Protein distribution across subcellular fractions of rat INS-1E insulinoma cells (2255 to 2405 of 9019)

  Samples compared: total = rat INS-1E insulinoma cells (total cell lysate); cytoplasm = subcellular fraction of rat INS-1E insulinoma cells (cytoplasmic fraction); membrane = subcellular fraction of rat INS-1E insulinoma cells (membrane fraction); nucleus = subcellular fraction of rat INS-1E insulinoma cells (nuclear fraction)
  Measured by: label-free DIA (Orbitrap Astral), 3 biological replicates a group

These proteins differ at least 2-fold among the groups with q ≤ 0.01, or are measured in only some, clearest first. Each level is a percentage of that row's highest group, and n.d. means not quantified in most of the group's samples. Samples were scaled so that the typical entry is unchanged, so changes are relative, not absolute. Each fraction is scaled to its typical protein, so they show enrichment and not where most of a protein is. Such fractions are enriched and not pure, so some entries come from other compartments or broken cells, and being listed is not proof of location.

Gene name	Name	total	cytoplasm	membrane	nucleus
Smim7	Small integral membrane protein 7	24	n.d.	100	4
C1qtnf1	Complement C1q tumor necrosis factor-related protein 1	38	3	47	100
Nol8	Nucleolar protein 8	6	n.d.	4	100
Aamp	Angio-associated, migratory cell protein	41	100	6	9
Impa1	Inositol-1-monophosphatase	100	66	6	3
Spock2	SPARC/osteonectin, cwcv and kazal like domains proteoglycan 2	35	4	100	31
Ptbp1	Polypyrimidine tract-binding protein 1	39	7	90	100
Morc2	MORC family CW-type zinc finger 2	32	6	100	17
Spc25	Kinetochore protein Spc25	50	100	6	13
Zfp655	Zinc finger protein 655	14	4	29	100
Elapor1	Endosome-lysosome associated apoptosis and autophagy regulator 1	40	4	100	19
Map1s	Microtubule-associated protein 1S	35	100	15	6
Naga	Alpha-N-acetylgalactosaminidase	44	4	100	14
Mgat5	Alpha-1,6-mannosylglycoprotein 6-beta-N-acetylglucosaminyltransferase A	44	7	82	100
Ankrd29	Ankyrin repeat domain 29	6	5	4	100
Osbpl2	Oxysterol-binding protein	43	100	5	13
Psmd11	26S proteasome non-ATPase regulatory subunit 11	43	100	19	6
Zmym3	Zinc finger MYM-type containing 3	12	7	10	100
Fam241b	Family with sequence similarity 241 member B	63	6	100	5
Ergic3	Endoplasmic reticulum-Golgi intermediate compartment protein	47	3	100	28
Gtf2h2	General transcription factor IIH subunit 2	30	4	47	100
Pdcl3	Phosducin-like protein 3	35	100	2	6
Man2b2	Alpha-mannosidase	49	7	100	51
Arih1	RBR-type E3 ubiquitin transferase	43	100	8	6
Mrtfa	Myocardin related transcription factor A	24	100	4	n.d.
Clk1	dual-specificity kinase	9	n.d.	5	100
Gnao1	Guanine nucleotide-binding protein G(o) subunit alpha	25	5	55	100
Ahdc1	AT hook, DNA binding motif, containing 1	7	n.d.	8	100
Cldnd1	Claudin domain containing 1	32	6	34	100
Sephs1	Selenide, water dikinase 1	43	100	4	4
Kdm1a	Lysine-specific histone demethylase 1A	23	7	36	100
Agfg2	ArfGAP with FG repeats 2	34	100	5	7
Eogt	EGF domain-specific O-linked N-acetylglucosamine transferase	58	8	100	19
Dpysl5	Dihydropyrimidinase-related protein 5	46	100	5	51
Septin6	Septin	30	100	7	6
Kif20b	Kinesin family member 20B	33	7	100	32
Atg4b	Cysteine protease ATG4B	29	100	5	3
Tuft1	Tuftelin 1	52	100	6	17
Cbll1	E3 ubiquitin-protein ligase Hakai	14	4	14	100
Metap2	Methionine aminopeptidase 2	38	100	13	6
Morc3	MORC family CW-type zinc finger 3	19	7	36	100
Pxn	Paxillin	50	100	5	9
Hspbap1	HSPB1-associated protein 1	40	100	4	4
Arhgap21	Rho GTPase activating protein 21	13	8	15	100
Hbs1l	HBS1-like protein	35	100	18	7
Kif23	Kinesin family member 23	13	6	17	100
Ppp1r37	Protein phosphatase 1 regulatory subunit 37	34	100	5	10
Men1	Menin	20	6	42	100
Dnm2	Dynamin-2	33	100	9	7
Ephx2	Bifunctional epoxide hydrolase 2	46	100	22	7
Fen1	Flap endonuclease 1	49	100	53	6
Rcor3	REST corepressor 3	29	8	43	100
Dbndd2	Dysbindin domain-containing protein 2	20	100	1	n.d.
Kpna1	Importin subunit alpha-5	18	26	7	100
Luc7l2	RNA-binding protein Luc7-like	13	6	16	100
Nudcd2	NudC domain-containing protein 2	24	100	<1	3
Mff	Mitochondrial fission factor	28	5	100	41
Usp13	Ubiquitin carboxyl-terminal hydrolase	46	100	7	7
Copa	Coatomer subunit alpha	33	6	100	13
Tgm2	Protein-glutamine gamma-glutamyltransferase 2	39	100	5	11
Gna13	Guanine nucleotide-binding protein subunit alpha-13	49	6	100	32
Cep131	Centrosomal protein 131	16	8	14	100
Bmp2k	BMP-2 inducible kinase	12	5	9	100
Hspa5	Endoplasmic reticulum chaperone BiP	69	6	100	35
Akap10	A-kinase anchoring protein 10	36	100	6	9
Cbfb	Core-binding factor subunit beta	31	100	7	13
Bcl2l13	Bcl2-like 13	32	5	100	14
Gopc	Golgi-associated PDZ and coiled-coil motif-containing protein	46	100	7	8
Tmod3	Tropomodulin 3	11	24	4	100
Eif4a1	RNA helicase	41	100	12	7
B4gat1	Beta-1,4-glucuronyltransferase 1	47	5	100	74
Tulp3	Tubby-like protein	26	100	5	7
Aasdhppt	L-aminoadipate-semialdehyde dehydrogenase-phosphopantetheinyl transferase	39	100	5	6
Hspbp1	Hsp70-binding protein 1	42	100	7	19
Pdxdc1	Pyridoxal-dependent decarboxylase domain-containing protein 1	43	100	16	6
C1h15orf40	Similar to human chromosome 15 open reading frame 40, pseudogene 2	19	100	6	n.d.
Sec13	Protein SEC13 homolog	43	100	7	93
Arid4b	AT-rich interaction domain 4B	25	9	56	100
C3h9orf78	Similar to human chromosome 9 open reading frame 78	39	100	7	28
Cbx6	Chromobox 6	17	7	20	100
Pi4kb	Phosphatidylinositol 4-kinase beta	41	100	14	7
Dpp7	Dipeptidyl peptidase 2	44	5	100	15
Gna11	Guanine nucleotide-binding protein subunit alpha	45	7	100	40
Map3k2	mitogen-activated protein kinase kinase kinase	29	100	5	n.d.
Surf2	Surfeit 2	42	100	6	19
Eif5a2	Eukaryotic translation initiation factor 5A	29	100	4	n.d.
Ezh1	[histone H3]-lysine(27) N-trimethyltransferase	12	7	15	100
Rpl7a	Large ribosomal subunit protein eL8	48	n.d.	3	100
Mgst3	Microsomal glutathione S-transferase 3	9	n.d.	5	100
Crmp1	Dihydropyrimidinase-related protein 1	48	100	6	62
Lrrc4b	Leucine-rich repeat-containing protein 4B	50	8	71	100
Rasa4	RAS p21 protein activator 4	36	100	20	7
Pcyt2	Ethanolamine-phosphate cytidylyltransferase	41	100	n.d.	5
Pkn2	Serine/threonine-protein kinase N2	34	100	9	7
Wdr13	WD repeat domain 13	38	100	6	20
Cops8	COP9 signalosome complex subunit 8	29	100	8	4
Ube2c	Ubiquitin-conjugating enzyme E2 C	21	100	n.d.	4
Efna5	EPH-related receptor tyrosine kinase ligand 7	10	4	8	100
Ankh	ANKH inorganic pyrophosphate transport regulator	48	5	100	89
Scaf8	SR-related CTD-associated factor 8	31	7	100	28
Ldlr	Low-density lipoprotein receptor	48	7	69	100
Xrcc4	DNA repair protein XRCC4	53	100	21	6
Ube3a	Ubiquitin-protein ligase E3A	52	100	22	7
Kyat1	Kynurenine--oxoglutarate transaminase 1	41	100	9	5
Chd6	Chromodomain helicase DNA binding protein 6	31	6	61	100
Myo1c	Unconventional myosin-Ic	8	20	8	100
Ass1	Argininosuccinate synthase	32	100	2	2
Homer2	Homer protein homolog 2	11	9	12	100
Sin3b	SIN3 transcription regulator family member B	33	7	78	100
Ecd	Ecdysoneless cell cycle regulator	44	100	6	12
Gulp1	PTB domain-containing engulfment adapter protein 1	17	4	14	100
Ppip5k2	Inositol hexakisphosphate and diphosphoinositol-pentakisphosphate kinase	34	100	10	7
Itln1	Intelectin 1	62	5	100	82
Vti1b	Vesicle transport through interaction with t-SNAREs homolog 1B	57	7	100	82
Trnt1	CCA tRNA nucleotidyltransferase 1, mitochondrial	50	100	32	7
Dkc1	H/ACA ribonucleoprotein complex subunit DKC1	12	8	36	100
Klhl25	Kelch-like protein 25	35	100	6	7
Swi5	DNA repair protein SWI5 homolog	25	100	n.d.	3
Camkmt	Calmodulin-lysine N-methyltransferase	33	100	2	n.d.
Zbtb44	Zinc finger and BTB domain-containing protein 44	7	n.d.	7	100
Nedd4l	E3 ubiquitin-protein ligase NEDD4-like	41	100	7	15
Fut11	GDP-fucose protein O-fucosyltransferase 4	40	3	100	22
Elp5	Elongator complex protein 5	34	100	10	6
Sptbn2	Spectrin beta chain, non-erythrocytic 2	11	18	5	100
Hdac1	Histone deacetylase 1	17	7	26	100
Kntc1	Kinetochore associated 1	34	100	4	8
Fsd1	Fibronectin type III and SPRY domain-containing protein 1	29	100	4	n.d.
Oxr1	Oxidation resistance protein 1	33	100	3	5
Wdr36	WD repeat domain 36	15	6	18	100
Ubqln2	Ubiquilin 2	22	100	3	3
Sec23ip	SEC23-interacting protein	49	100	17	6
Cope	Coatomer subunit epsilon	34	4	100	13
Usp8	Ubiquitin carboxyl-terminal hydrolase 8	25	100	5	5
Bsg	Basigin	63	5	91	100
Fkbp5	Peptidyl-prolyl cis-trans isomerase FKBP5	52	100	28	7
Farp2	FERM, ARHGEF and pleckstrin domain-containing protein 2	16	6	19	100
Aspscr1	ASPSCR1 tether for SLC2A4, UBX domain containing	36	100	6	10
Slc25a25	Solute carrier family 25 member 25	40	4	100	47
Nsun5	28S rRNA (cytosine-C(5))-methyltransferase	37	7	100	45
Ccdc59	Coiled-coil domain containing 59	12	6	9	100
Myd88	Myeloid differentiation primary response protein MyD88	35	100	n.d.	5
Exoc5	Exocyst complex component 5	30	100	13	7
Stoml2	Stomatin-like protein 2, mitochondrial	49	2	100	59
Mapre1	Microtubule-associated protein RP/EB family member 1	27	100	8	7
Kpnb1	Importin subunit beta-1	22	45	7	100
Asap1	ArfGAP with SH3 domain, ankyrin repeat and PH domain 1	33	100	14	7
Tsg101	Tumor susceptibility gene 101 protein	40	100	6	13
Mthfs	5-formyltetrahydrofolate cyclo-ligase	44	100	62	7
Ptgr3	15-oxoprostaglandin 13-reductase	47	2	100	24
Chmp1b2	Charged multivesicular body protein 1B2	41	100	3	8
Epm2aip1	EPM2A interacting protein 1	44	100	8	17